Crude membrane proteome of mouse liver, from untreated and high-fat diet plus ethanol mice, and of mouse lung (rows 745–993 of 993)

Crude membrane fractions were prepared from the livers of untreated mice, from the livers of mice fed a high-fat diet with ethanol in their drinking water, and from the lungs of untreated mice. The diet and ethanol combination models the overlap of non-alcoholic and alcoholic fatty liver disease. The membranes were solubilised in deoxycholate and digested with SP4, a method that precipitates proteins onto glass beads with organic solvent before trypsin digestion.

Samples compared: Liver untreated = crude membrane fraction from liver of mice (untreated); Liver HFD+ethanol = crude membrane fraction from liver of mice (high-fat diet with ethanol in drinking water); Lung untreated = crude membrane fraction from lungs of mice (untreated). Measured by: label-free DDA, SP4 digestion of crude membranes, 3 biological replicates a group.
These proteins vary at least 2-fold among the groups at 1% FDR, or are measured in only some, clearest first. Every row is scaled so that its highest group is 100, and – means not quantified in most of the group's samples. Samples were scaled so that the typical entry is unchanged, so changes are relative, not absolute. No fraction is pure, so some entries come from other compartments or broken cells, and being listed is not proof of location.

Cyp2b9 [P12790]: Liver untreated = 100, Liver HFD+ethanol = 41, Lung untreated = –; Galm [Q8K157]: Liver untreated = 100, Liver HFD+ethanol = 46, Lung untreated = –; Cyp2a4 [P15392]: Liver untreated = 37, Liver HFD+ethanol = 100, Lung untreated = –; Gulp1 [Q8K2A1]: Liver untreated = 100, Liver HFD+ethanol = 55, Lung untreated = –; Stard10 [Q9JMD3]: Liver untreated = 100, Liver HFD+ethanol = 47, Lung untreated = –; Gpt [Q8QZR5]: Liver untreated = 100, Liver HFD+ethanol = 53, Lung untreated = –; Akr1c14 [Q91WT7]: Liver untreated = 100, Liver HFD+ethanol = 52, Lung untreated = –; Glo1 [Q9CPU0]: Liver untreated = 100, Liver HFD+ethanol = 54, Lung untreated = –; Cth [Q8VCN5]: Liver untreated = 100, Liver HFD+ethanol = 45, Lung untreated = –; Ces2a [Q8QZR3]: Liver untreated = 59, Liver HFD+ethanol = 100, Lung untreated = –; Ugt2b36 [Q3UEP4]: Liver untreated = 63, Liver HFD+ethanol = 100, Lung untreated = –; Dpyd [Q8CHR6]: Liver untreated = 100, Liver HFD+ethanol = 56, Lung untreated = –; Acox2 [Q9QXD1]: Liver untreated = 62, Liver HFD+ethanol = 100, Lung untreated = –; Slc38a3 [Q9DCP2]: Liver untreated = 100, Liver HFD+ethanol = 60, Lung untreated = –; Cyp3a13 [Q64464]: Liver untreated = 66, Liver HFD+ethanol = 100, Lung untreated = –; Cyp4a14 [O35728]: Liver untreated = 100, Liver HFD+ethanol = 58, Lung untreated = –; Sfxn2 [Q925N2]: Liver untreated = 100, Liver HFD+ethanol = 64, Lung untreated = –; Adck1 [Q9D0L4]: Liver untreated = 100, Liver HFD+ethanol = 63, Lung untreated = –; Slc25a15 [Q9WVD5]: Liver untreated = 100, Liver HFD+ethanol = 65, Lung untreated = –; Epsti1 [Q8VDI1]: Liver untreated = 49, Liver HFD+ethanol = 100, Lung untreated = –; Pbld2 [Q9CXN7]: Liver untreated = 100, Liver HFD+ethanol = 61, Lung untreated = –; Ireb2 [Q811J3]: Liver untreated = 100, Liver HFD+ethanol = 66, Lung untreated = –; Chtf8 [P0CG15]: Liver untreated = 100, Liver HFD+ethanol = 70, Lung untreated = –.
Cd74 [P04441]: Liver untreated = –, Liver HFD+ethanol = 65, Lung untreated = 100; Cbs [Q91WT9]: Liver untreated = 100, Liver HFD+ethanol = 60, Lung untreated = –; Uroc1 [Q8VC12]: Liver untreated = 100, Liver HFD+ethanol = 65, Lung untreated = –; Il17ra [Q60943]: Liver untreated = 100, Liver HFD+ethanol = 67, Lung untreated = –; Grm6 [Q5NCH9]: Liver untreated = 100, Liver HFD+ethanol = 65, Lung untreated = –; Grhpr [Q91Z53]: Liver untreated = 100, Liver HFD+ethanol = 68, Lung untreated = –; Khk [P97328]: Liver untreated = 100, Liver HFD+ethanol = 71, Lung untreated = –; Ugt3a2 [Q8JZZ0]: Liver untreated = 100, Liver HFD+ethanol = 65, Lung untreated = –; Akr1c13 [Q8VC28]: Liver untreated = 100, Liver HFD+ethanol = 69, Lung untreated = –; Urah [Q9CRB3]: Liver untreated = 100, Liver HFD+ethanol = 62, Lung untreated = –; Tmem205 [Q91XE8]: Liver untreated = 60, Liver HFD+ethanol = 100, Lung untreated = –; Ces2e [Q8BK48]: Liver untreated = 100, Liver HFD+ethanol = 69, Lung untreated = –; Lgals3 [P16110]: Liver untreated = –, Liver HFD+ethanol = 100, Lung untreated = 58; Rac2 [Q05144]: Liver untreated = –, Liver HFD+ethanol = 62, Lung untreated = 100; Mif [P34884]: Liver untreated = 68, Liver HFD+ethanol = 100, Lung untreated = –; Tmt1b [Q9DD20]: Liver untreated = 76, Liver HFD+ethanol = 100, Lung untreated = –; Rdh7 [O88451]: Liver untreated = 71, Liver HFD+ethanol = 100, Lung untreated = –; Pipox [Q9D826]: Liver untreated = 100, Liver HFD+ethanol = 69, Lung untreated = –; Aldh8a1 [Q8BH00]: Liver untreated = 100, Liver HFD+ethanol = 76, Lung untreated = –; Pdzk1 [Q9JIL4]: Liver untreated = 100, Liver HFD+ethanol = 74, Lung untreated = –; Mcfd2 [Q8K5B2]: Liver untreated = 68, Liver HFD+ethanol = 100, Lung untreated = –; Ugt2b34 [Q8K154]: Liver untreated = 73, Liver HFD+ethanol = 100, Lung untreated = –; Slc35a3 [E9Q3V2]: Liver untreated = 100, Liver HFD+ethanol = 71, Lung untreated = –.
Tmem126a [Q9D8Y1]: Liver untreated = 100, Liver HFD+ethanol = 71, Lung untreated = –; Acy3 [Q91XE4]: Liver untreated = 100, Liver HFD+ethanol = 72, Lung untreated = –; Ina [P46660]: Liver untreated = 73, Liver HFD+ethanol = 100, Lung untreated = –; H1-7 [Q8CJI4]: Liver untreated = –, Liver HFD+ethanol = 72, Lung untreated = 100; Aldh1l2 [Q8K009]: Liver untreated = 77, Liver HFD+ethanol = 100, Lung untreated = –; Tkfc [Q8VC30]: Liver untreated = 100, Liver HFD+ethanol = 84, Lung untreated = –; Ldhb [P16125]: Liver untreated = 100, Liver HFD+ethanol = 81, Lung untreated = –; Gfer [P56213]: Liver untreated = 78, Liver HFD+ethanol = 100, Lung untreated = –; Q91V76 (Ester hydrolase C11orf54 homolog): Liver untreated = 80, Liver HFD+ethanol = 100, Lung untreated = –; Txn [P10639]: Liver untreated = 100, Liver HFD+ethanol = 84, Lung untreated = –; Ugt2b1 [Q8R084]: Liver untreated = 100, Liver HFD+ethanol = 88, Lung untreated = –; Or10n1 [Q60887]: Liver untreated = 85, Liver HFD+ethanol = 100, Lung untreated = –; Scd1/Scd3/Scd2/… [P13516]: Liver untreated = 100, Liver HFD+ethanol = 86, Lung untreated = –; Abca6 [Q8K441]: Liver untreated = 100, Liver HFD+ethanol = 89, Lung untreated = –; Aadac [Q99PG0]: Liver untreated = 87, Liver HFD+ethanol = 100, Lung untreated = –; Gcc2 [Q8CHG3]: Liver untreated = 100, Liver HFD+ethanol = 91, Lung untreated = –; Slco1b2 [Q9JJL3]: Liver untreated = 89, Liver HFD+ethanol = 100, Lung untreated = –; Mpc1 [P63030]: Liver untreated = 91, Liver HFD+ethanol = 100, Lung untreated = –; Mbd5 [F6Q8U1]: Liver untreated = 100, Liver HFD+ethanol = 93, Lung untreated = –; Ces1 [Q8VCC2]: Liver untreated = 94, Liver HFD+ethanol = 100, Lung untreated = –; Cog4 [Q8R1U1]: Liver untreated = 94, Liver HFD+ethanol = 100, Lung untreated = –; Heatr9 [Q5QNV8]: Liver untreated = 96, Liver HFD+ethanol = 100, Lung untreated = –; Epb41l3 [Q9WV92]: Liver untreated = 100, Liver HFD+ethanol = 96, Lung untreated = –.
Kmo [Q91WN4]: Liver untreated = 100, Liver HFD+ethanol = 97, Lung untreated = –; Msra [Q9D6Y7]: Liver untreated = 100, Liver HFD+ethanol = 98, Lung untreated = –; Atp6v0d1 [P51863]: Liver untreated = –, Liver HFD+ethanol = 99, Lung untreated = 100; Cyp2e1 [Q05421]: Liver untreated = 99, Liver HFD+ethanol = 100, Lung untreated = –; Acat3 [Q80X81]: Liver untreated = 100, Liver HFD+ethanol = 99, Lung untreated = –; Hal [P35492]: Liver untreated = 100, Liver HFD+ethanol = 100, Lung untreated = –; Pde4dip [Q80YT7]: Liver untreated = 100, Liver HFD+ethanol = –, Lung untreated = –; Csnk2a2 [O54833]: Liver untreated = –, Liver HFD+ethanol = –, Lung untreated = 100; Gpm6a [P35802]: Liver untreated = –, Liver HFD+ethanol = –, Lung untreated = 100; Srsf7 [Q8BL97]: Liver untreated = –, Liver HFD+ethanol = –, Lung untreated = 100; Scgb1a1 [Q06318]: Liver untreated = –, Liver HFD+ethanol = –, Lung untreated = 100; Sftpc [P21841]: Liver untreated = –, Liver HFD+ethanol = –, Lung untreated = 100; Aqp5 [Q9WTY4]: Liver untreated = –, Liver HFD+ethanol = –, Lung untreated = 100; Ace [P09470]: Liver untreated = –, Liver HFD+ethanol = –, Lung untreated = 100; Lmo7 [E9PYF4]: Liver untreated = –, Liver HFD+ethanol = –, Lung untreated = 100; Atp5mj [A0A1Y7VLP0]: Liver untreated = –, Liver HFD+ethanol = –, Lung untreated = 100; Lamb1 [P02469]: Liver untreated = –, Liver HFD+ethanol = –, Lung untreated = 100; Pakap [O54931]: Liver untreated = –, Liver HFD+ethanol = –, Lung untreated = 100; Lama4 [P97927]: Liver untreated = –, Liver HFD+ethanol = –, Lung untreated = 100; Lama3 [Q61789]: Liver untreated = –, Liver HFD+ethanol = –, Lung untreated = 100; Myl9 [Q9CQ19]: Liver untreated = –, Liver HFD+ethanol = –, Lung untreated = 100; Myh8 [P13542]: Liver untreated = –, Liver HFD+ethanol = –, Lung untreated = 100; Txndc17 [Q9CQM5]: Liver untreated = –, Liver HFD+ethanol = 100, Lung untreated = –.
Rbm44 [Q3V089]: Liver untreated = –, Liver HFD+ethanol = –, Lung untreated = 100; Rdh16 [O54909]: Liver untreated = 100, Liver HFD+ethanol = –, Lung untreated = –; Elane [Q3UP87]: Liver untreated = –, Liver HFD+ethanol = –, Lung untreated = 100; Tspan13 [Q9D8C2]: Liver untreated = –, Liver HFD+ethanol = –, Lung untreated = 100; Igkc [P01837]: Liver untreated = –, Liver HFD+ethanol = –, Lung untreated = 100; Gpr52 [P0C5J4]: Liver untreated = –, Liver HFD+ethanol = –, Lung untreated = 100; Cd200 [O54901]: Liver untreated = –, Liver HFD+ethanol = –, Lung untreated = 100; Rfesd [Q8K2P6]: Liver untreated = –, Liver HFD+ethanol = –, Lung untreated = 100; Spcs1 [Q9D958]: Liver untreated = –, Liver HFD+ethanol = –, Lung untreated = 100; Cuta/Adss1 [Q9CQ89]: Liver untreated = –, Liver HFD+ethanol = –, Lung untreated = 100; Pf4 [Q9Z126]: Liver untreated = –, Liver HFD+ethanol = –, Lung untreated = 100; Vgll3 [A0A2I3BPM3]: Liver untreated = –, Liver HFD+ethanol = –, Lung untreated = 100; H1-3 [P43277]: Liver untreated = –, Liver HFD+ethanol = –, Lung untreated = 100; Lama5 [Q61001]: Liver untreated = –, Liver HFD+ethanol = –, Lung untreated = 100; Dido1 [Q8C9B9]: Liver untreated = –, Liver HFD+ethanol = –, Lung untreated = 100; Arel1 [A0A0G2JE53]: Liver untreated = –, Liver HFD+ethanol = –, Lung untreated = 100; Atp2a3 [Q64518]: Liver untreated = –, Liver HFD+ethanol = –, Lung untreated = 100; Slc6a14 [Q9JMA9]: Liver untreated = –, Liver HFD+ethanol = –, Lung untreated = 100; Hmgn2 [P09602]: Liver untreated = –, Liver HFD+ethanol = –, Lung untreated = 100; Hbb-b1 [P02088]: Liver untreated = –, Liver HFD+ethanol = –, Lung untreated = 100; Prx [O55103]: Liver untreated = –, Liver HFD+ethanol = –, Lung untreated = 100; Scn7a [B1AYL1]: Liver untreated = –, Liver HFD+ethanol = –, Lung untreated = 100; Atp8a1 [P70704]: Liver untreated = –, Liver HFD+ethanol = –, Lung untreated = 100.
Ap2s1 [P62743]: Liver untreated = –, Liver HFD+ethanol = –, Lung untreated = 100; Gtpbp6 [Q3U6U5]: Liver untreated = –, Liver HFD+ethanol = –, Lung untreated = 100; Cmtm4 [Q8CJ61]: Liver untreated = –, Liver HFD+ethanol = –, Lung untreated = 100; Gpihbp1 [Q9D1N2]: Liver untreated = –, Liver HFD+ethanol = –, Lung untreated = 100; Tuba1a/Tuba3a [P68369]: Liver untreated = –, Liver HFD+ethanol = –, Lung untreated = 100; Tmem109 [Q3UBX0]: Liver untreated = –, Liver HFD+ethanol = –, Lung untreated = 100; Lamp3 [Q7TST5]: Liver untreated = –, Liver HFD+ethanol = –, Lung untreated = 100; Akap5 [D3YVF0]: Liver untreated = –, Liver HFD+ethanol = –, Lung untreated = 100; Cavin1 [O54724]: Liver untreated = –, Liver HFD+ethanol = –, Lung untreated = 100; Cav2 [Q9WVC3]: Liver untreated = –, Liver HFD+ethanol = –, Lung untreated = 100; Hspa12b [Q9CZJ2]: Liver untreated = –, Liver HFD+ethanol = –, Lung untreated = 100; Hspa1b/Hspa1a/Hspa1l [P17879]: Liver untreated = –, Liver HFD+ethanol = –, Lung untreated = 100; Cd151 [O35566]: Liver untreated = –, Liver HFD+ethanol = –, Lung untreated = 100; Lamb3 [Q61087]: Liver untreated = –, Liver HFD+ethanol = –, Lung untreated = 100; Vasp [P70460]: Liver untreated = –, Liver HFD+ethanol = –, Lung untreated = 100; Alyref [O08583]: Liver untreated = –, Liver HFD+ethanol = –, Lung untreated = 100; Cdipt [Q8VDP6]: Liver untreated = –, Liver HFD+ethanol = –, Lung untreated = 100; Cbx5 [Q61686]: Liver untreated = –, Liver HFD+ethanol = –, Lung untreated = 100; Myadm [O35682]: Liver untreated = –, Liver HFD+ethanol = –, Lung untreated = 100; Kdsr [Q6GV12]: Liver untreated = –, Liver HFD+ethanol = –, Lung untreated = 100; Myl4 [P09541]: Liver untreated = –, Liver HFD+ethanol = –, Lung untreated = 100; Col4a4 [Q9QZR9]: Liver untreated = –, Liver HFD+ethanol = –, Lung untreated = 100; Calm3/Calm2/Calm1 [P0DP28]: Liver untreated = –, Liver HFD+ethanol = –, Lung untreated = 100.
Slc25a24 [Q8BMD8]: Liver untreated = –, Liver HFD+ethanol = –, Lung untreated = 100; Banf1 [O54962]: Liver untreated = –, Liver HFD+ethanol = –, Lung untreated = 100; Tmx3 [Q8BXZ1]: Liver untreated = –, Liver HFD+ethanol = –, Lung untreated = 100; Mbp [P04370]: Liver untreated = –, Liver HFD+ethanol = –, Lung untreated = 100; Tmem100 [Q9CQG9]: Liver untreated = –, Liver HFD+ethanol = –, Lung untreated = 100; Gng11 [P61953]: Liver untreated = –, Liver HFD+ethanol = –, Lung untreated = 100; Tspan15 [F7BWT7]: Liver untreated = –, Liver HFD+ethanol = –, Lung untreated = 100; Col4a3 [Q9QZS0]: Liver untreated = –, Liver HFD+ethanol = –, Lung untreated = 100; Slc34a2 [Q9DBP0]: Liver untreated = –, Liver HFD+ethanol = –, Lung untreated = 100; Mmrn2 [A6H6E2]: Liver untreated = –, Liver HFD+ethanol = –, Lung untreated = 100; Adgre5 [Q9Z0M6]: Liver untreated = –, Liver HFD+ethanol = –, Lung untreated = 100; Abca3 [Q8R420]: Liver untreated = –, Liver HFD+ethanol = –, Lung untreated = 100; Pdlim2 [Q8R1G6]: Liver untreated = –, Liver HFD+ethanol = –, Lung untreated = 100; Cdh5 [P55284]: Liver untreated = –, Liver HFD+ethanol = –, Lung untreated = 100; Capn2 [O08529]: Liver untreated = –, Liver HFD+ethanol = –, Lung untreated = 100; Tfrc [Q62351]: Liver untreated = –, Liver HFD+ethanol = –, Lung untreated = 100; Cr1l [Q64735]: Liver untreated = –, Liver HFD+ethanol = –, Lung untreated = 100; Hspb1 [P14602]: Liver untreated = –, Liver HFD+ethanol = –, Lung untreated = 100; Thbd [P15306]: Liver untreated = –, Liver HFD+ethanol = –, Lung untreated = 100; Ogn [Q62000]: Liver untreated = –, Liver HFD+ethanol = –, Lung untreated = 100; Tppp3 [Q9CRB6]: Liver untreated = –, Liver HFD+ethanol = –, Lung untreated = 100; Tagln [P37804]: Liver untreated = –, Liver HFD+ethanol = –, Lung untreated = 100; Lbr [Q3U9G9]: Liver untreated = –, Liver HFD+ethanol = –, Lung untreated = 100.
Itga3 [Q62470]: Liver untreated = –, Liver HFD+ethanol = –, Lung untreated = 100; Ptgfrn [Q9WV91]: Liver untreated = –, Liver HFD+ethanol = –, Lung untreated = 100; Serpinh1 [P19324]: Liver untreated = –, Liver HFD+ethanol = –, Lung untreated = 100; Itgb5 [O70309]: Liver untreated = –, Liver HFD+ethanol = –, Lung untreated = 100; Tmem43 [Q9DBS1]: Liver untreated = –, Liver HFD+ethanol = –, Lung untreated = 100; Gucy2e [P52785]: Liver untreated = –, Liver HFD+ethanol = –, Lung untreated = 100; Atp1a2 [Q6PIE5]: Liver untreated = –, Liver HFD+ethanol = –, Lung untreated = 100; Flii [Q9JJ28]: Liver untreated = –, Liver HFD+ethanol = –, Lung untreated = 100; Npnt [Q91V88]: Liver untreated = –, Liver HFD+ethanol = –, Lung untreated = 100; Tpm2 [P58774]: Liver untreated = –, Liver HFD+ethanol = –, Lung untreated = 100; Rasip1 [Q3U0S6]: Liver untreated = –, Liver HFD+ethanol = –, Lung untreated = 100; Dpep1 [P31428]: Liver untreated = –, Liver HFD+ethanol = –, Lung untreated = 100; Parva [Q9EPC1]: Liver untreated = –, Liver HFD+ethanol = –, Lung untreated = 100; Chil3 [O35744]: Liver untreated = –, Liver HFD+ethanol = –, Lung untreated = 100; Slco2a1 [Q9EPT5]: Liver untreated = –, Liver HFD+ethanol = –, Lung untreated = 100; Sfxn3 [Q91V61]: Liver untreated = –, Liver HFD+ethanol = –, Lung untreated = 100; Podxl [Q9R0M4]: Liver untreated = –, Liver HFD+ethanol = –, Lung untreated = 100; Hp1bp3 [Q3TEA8]: Liver untreated = –, Liver HFD+ethanol = –, Lung untreated = 100; Ptgs1 [P22437]: Liver untreated = –, Liver HFD+ethanol = –, Lung untreated = 100; Sod3 [O09164]: Liver untreated = –, Liver HFD+ethanol = –, Lung untreated = 100; Fhl1 [P97447]: Liver untreated = –, Liver HFD+ethanol = –, Lung untreated = 100; Sec14l3 [Q5SQ27]: Liver untreated = –, Liver HFD+ethanol = –, Lung untreated = 100; Cyp3a41a [Q9JMA7]: Liver untreated = 100, Liver HFD+ethanol = –, Lung untreated = –.
Ca4 [Q64444]: Liver untreated = –, Liver HFD+ethanol = –, Lung untreated = 100; Sorbs3 [Q9R1Z8]: Liver untreated = –, Liver HFD+ethanol = –, Lung untreated = 100; Lims1 [Q99JW4]: Liver untreated = –, Liver HFD+ethanol = –, Lung untreated = 100; Lpcat1 [Q3TFD2]: Liver untreated = –, Liver HFD+ethanol = –, Lung untreated = 100; Slc44a2 [Q8BY89]: Liver untreated = –, Liver HFD+ethanol = –, Lung untreated = 100; Rras2 [P62071]: Liver untreated = –, Liver HFD+ethanol = –, Lung untreated = 100; Trat1 [Q3UU67]: Liver untreated = –, Liver HFD+ethanol = –, Lung untreated = 100; Prkaca [P05132]: Liver untreated = –, Liver HFD+ethanol = –, Lung untreated = 100; Cnn2 [Q08093]: Liver untreated = –, Liver HFD+ethanol = –, Lung untreated = 100; Septin11 [Q8C1B7]: Liver untreated = –, Liver HFD+ethanol = –, Lung untreated = 100; Mpo [P11247]: Liver untreated = –, Liver HFD+ethanol = –, Lung untreated = 100; Epb42 [P49222]: Liver untreated = –, Liver HFD+ethanol = –, Lung untreated = 100; Aoc3 [O70423]: Liver untreated = –, Liver HFD+ethanol = –, Lung untreated = 100; Esam [Q925F2]: Liver untreated = –, Liver HFD+ethanol = –, Lung untreated = 100; Sftpb [P50405]: Liver untreated = –, Liver HFD+ethanol = –, Lung untreated = 100; Cse1l [Q9ERK4]: Liver untreated = 100, Liver HFD+ethanol = –, Lung untreated = –; Cd44 [Q80X37]: Liver untreated = –, Liver HFD+ethanol = –, Lung untreated = 100; Des [P31001]: Liver untreated = –, Liver HFD+ethanol = –, Lung untreated = 100; Ager [Q62151]: Liver untreated = –, Liver HFD+ethanol = –, Lung untreated = 100; Clic5 [Q8BXK9]: Liver untreated = –, Liver HFD+ethanol = –, Lung untreated = 100; Atp2b4 [Q6Q477]: Liver untreated = –, Liver HFD+ethanol = –, Lung untreated = 100; Itga8 [A2ARA8]: Liver untreated = –, Liver HFD+ethanol = –, Lung untreated = 100; Cyfip1 [Q7TMB8]: Liver untreated = –, Liver HFD+ethanol = –, Lung untreated = 100.
Ckap4 [Q8BMK4]: Liver untreated = –, Liver HFD+ethanol = –, Lung untreated = 100; Ptk7 [Q8BKG3]: Liver untreated = –, Liver HFD+ethanol = –, Lung untreated = 100; Tspan8 [Q8R3G9]: Liver untreated = –, Liver HFD+ethanol = –, Lung untreated = 100; Gprc5a [Q8BHL4]: Liver untreated = –, Liver HFD+ethanol = –, Lung untreated = 100; Icam2 [P35330]: Liver untreated = –, Liver HFD+ethanol = –, Lung untreated = 100; Clec14a [Q8VCP9]: Liver untreated = –, Liver HFD+ethanol = –, Lung untreated = 100; Msl3 [Q9WVG9]: Liver untreated = –, Liver HFD+ethanol = –, Lung untreated = 100; Cryab [P23927]: Liver untreated = –, Liver HFD+ethanol = –, Lung untreated = 100; Mxra7 [Q9CZH7]: Liver untreated = –, Liver HFD+ethanol = –, Lung untreated = 100; Sort1 [Q6PHU5]: Liver untreated = –, Liver HFD+ethanol = –, Lung untreated = 100; Slc12a2 [P55012]: Liver untreated = –, Liver HFD+ethanol = –, Lung untreated = 100; Mcam [Q8R2Y2]: Liver untreated = –, Liver HFD+ethanol = –, Lung untreated = 100; Esyt1 [Q3U7R1]: Liver untreated = –, Liver HFD+ethanol = –, Lung untreated = 100; Bcam [Q9R069]: Liver untreated = –, Liver HFD+ethanol = –, Lung untreated = 100; Mecp2 [Q9Z2D6]: Liver untreated = –, Liver HFD+ethanol = –, Lung untreated = 100; Q8K039 (Uncharacterized protein KIAA1143 homolog): Liver untreated = –, Liver HFD+ethanol = –, Lung untreated = 100; Cbr2 [P08074]: Liver untreated = –, Liver HFD+ethanol = –, Lung untreated = 100; Postn [Q62009]: Liver untreated = –, Liver HFD+ethanol = –, Lung untreated = 100; Srsf6 [Q3TWW8]: Liver untreated = –, Liver HFD+ethanol = –, Lung untreated = 100; Myo1d [Q5SYD0]: Liver untreated = –, Liver HFD+ethanol = –, Lung untreated = 100; Rab35 [Q6PHN9]: Liver untreated = –, Liver HFD+ethanol = –, Lung untreated = 100; Glipr2 [Q9CYL5]: Liver untreated = –, Liver HFD+ethanol = –, Lung untreated = 100; Plpp3 [Q99JY8]: Liver untreated = –, Liver HFD+ethanol = –, Lung untreated = 100.
Cav1 [P49817]: Liver untreated = –, Liver HFD+ethanol = –, Lung untreated = 100; Calcrl [Q9R1W5]: Liver untreated = –, Liver HFD+ethanol = –, Lung untreated = 100; Sftpa1 [P35242]: Liver untreated = –, Liver HFD+ethanol = –, Lung untreated = 100; Gck [P52792]: Liver untreated = 100, Liver HFD+ethanol = –, Lung untreated = –; Col4a2 [P08122]: Liver untreated = –, Liver HFD+ethanol = –, Lung untreated = 100; Cd34 [Q64314]: Liver untreated = –, Liver HFD+ethanol = –, Lung untreated = 100; Hyal2 [O35632]: Liver untreated = –, Liver HFD+ethanol = –, Lung untreated = 100; Cavin3 [Q91VJ2]: Liver untreated = –, Liver HFD+ethanol = –, Lung untreated = 100; Lyz1 [P17897]: Liver untreated = –, Liver HFD+ethanol = –, Lung untreated = 100; Nptn [P97300]: Liver untreated = –, Liver HFD+ethanol = –, Lung untreated = 100; Gimap4 [Q99JY3]: Liver untreated = –, Liver HFD+ethanol = –, Lung untreated = 100; Cd93 [O89103]: Liver untreated = –, Liver HFD+ethanol = –, Lung untreated = 100; Tbc1d31 [Q6NXY1]: Liver untreated = –, Liver HFD+ethanol = –, Lung untreated = 100; Cnn1 [Q08091]: Liver untreated = –, Liver HFD+ethanol = –, Lung untreated = 100; Hbb-b2 [P02089]: Liver untreated = –, Liver HFD+ethanol = –, Lung untreated = 100; Emilin1 [Q99K41]: Liver untreated = –, Liver HFD+ethanol = –, Lung untreated = 100; Ezr [P26040]: Liver untreated = –, Liver HFD+ethanol = –, Lung untreated = 100; Nrp1 [P97333]: Liver untreated = –, Liver HFD+ethanol = –, Lung untreated = 100; Thy1 [P01831]: Liver untreated = –, Liver HFD+ethanol = –, Lung untreated = 100.